# Polar metabolites over a time course of selective PERK activation in wild-type and ATF4-knockout human U2OS cells (HILIC, negative ion mode)

Human U2OS cells carrying a PERK kinase that is activated by the dimerizer AP20187 were sampled from 30 minutes to 24 hours after treatment, or after vehicle alone. This activates the integrated stress response on its own. eIF2α phosphorylation slows overall protein synthesis and induces ATF4, which controls genes of amino acid metabolism. The comparison of ATF4 wild-type and knockout cells separates ATF4-dependent effects from the rest of the response.

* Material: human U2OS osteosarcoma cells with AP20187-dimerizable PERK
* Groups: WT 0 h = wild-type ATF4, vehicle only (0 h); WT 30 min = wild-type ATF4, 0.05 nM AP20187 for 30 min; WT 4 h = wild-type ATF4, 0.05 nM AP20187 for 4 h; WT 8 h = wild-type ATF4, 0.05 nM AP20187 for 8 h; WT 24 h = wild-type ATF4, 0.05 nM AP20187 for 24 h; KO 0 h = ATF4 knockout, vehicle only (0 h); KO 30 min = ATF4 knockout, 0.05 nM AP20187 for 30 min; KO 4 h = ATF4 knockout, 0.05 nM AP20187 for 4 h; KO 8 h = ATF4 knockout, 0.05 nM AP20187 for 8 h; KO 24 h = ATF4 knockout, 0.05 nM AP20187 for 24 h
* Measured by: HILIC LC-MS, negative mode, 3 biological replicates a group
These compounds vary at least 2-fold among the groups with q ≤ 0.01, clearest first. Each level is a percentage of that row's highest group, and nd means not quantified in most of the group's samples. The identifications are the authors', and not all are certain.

name,WT 0 h,WT 30 min,WT 4 h,WT 8 h,WT 24 h,KO 0 h,KO 30 min,KO 4 h,KO 8 h,KO 24 h
Cystathionine,86,85,97,100,75,8,7,7,6,5
Phosphoethanolamine,6,10,11,17,44,15,17,18,30,100
Saccharopine,81,76,92,74,100,23,16,20,15,16
Aminoadipic acid,94,90,100,92,89,32,27,25,25,19
Orotic acid,22,25,67,41,100,24,25,67,38,94
Phosphoserine,39,55,82,78,100,17,22,38,34,43
Aconitic acid,79,68,33,56,23,100,85,41,71,57
N-Acetylglutamine,99,100,94,91,86,53,47,43,41,39
Citric acid,83,73,41,54,29,100,76,46,74,60
Asparagine,62,64,84,93,100,42,38,45,44,39
Fructose 6-phosphate,33,40,60,55,100,37,36,45,49,67
N-Acetylaspartylglutamic acid,93,100,97,96,82,58,50,46,46,36
gamma-Glutamylalanine,78,64,90,100,62,76,49,58,52,33
N-Acetylcysteine,64,93,95,100,73,46,48,46,41,29
gamma-Glutamylcysteine,51,65,84,100,97,47,50,48,42,38
2-Hydroxyglutaric acid,100,90,79,79,69,63,51,47,48,38
Glucose 6-phosphate,31,41,55,53,100,34,34,43,51,70
Erythrose 4-phosphate,29,38,63,53,100,31,32,42,56,71
Ketoleucine,85,98,93,92,100,55,48,51,49,43
N-Acetylmethionine,100,88,82,83,56,78,55,53,40,30
Galactonic acid,93,91,93,77,39,100,80,72,69,43
Cysteic acid,100,75,82,80,59,97,62,61,61,36
Glyceraldehyde 3-phosphate,100,66,73,67,45,99,51,60,48,43
Sedoheptulose 7-phosphate,46,52,79,66,100,41,43,55,49,53
Ribulose 5-phosphate,48,48,80,62,100,43,41,62,53,61
CDP-ethanolamine,32,51,57,63,83,50,65,64,90,100
Galacturonic acid,62,72,89,100,86,38,54,76,47,45
TMP,65,82,65,63,44,94,100,76,79,50
IMP,75,78,81,66,41,100,80,79,93,63
N-Acetylglucosamine 6-phosphate,53,64,83,72,92,68,44,85,70,100
Adenosine 5'-phosphosulfate,64,63,89,100,37,76,73,62,81,30
6-Phosphogluconic acid,51,63,78,67,100,47,48,51,50,67
Ophthalmic acid,66,52,71,80,100,76,46,73,59,70
3-Hydroxyphenylacetic acid,36,38,40,37,37,59,100,96,83,68
Inosine,50,95,95,100,89,52,76,89,85,77
Oxaloacetic acid,57,42,46,62,55,88,100,73,91,74

Citrate and aconitate fall at 4 hours in both genotypes. In the knockout they partly recover by 8 hours, while in wild-type cells they are lowest at 24 hours, which fits a shift of carbon away from the TCA cycle. In wild-type cells, sugar phosphates of glycolysis and the pentose phosphate pathway (glucose 6-phosphate, fructose 6-phosphate, erythrose 4-phosphate, sedoheptulose 7-phosphate, ribulose 5-phosphate) peak at 24 hours. Cystathionine, saccharopine and aminoadipic acid are much lower in the knockout even at baseline, so some genotype differences may reflect the separately derived knockout line and not ATF4 activity during stress.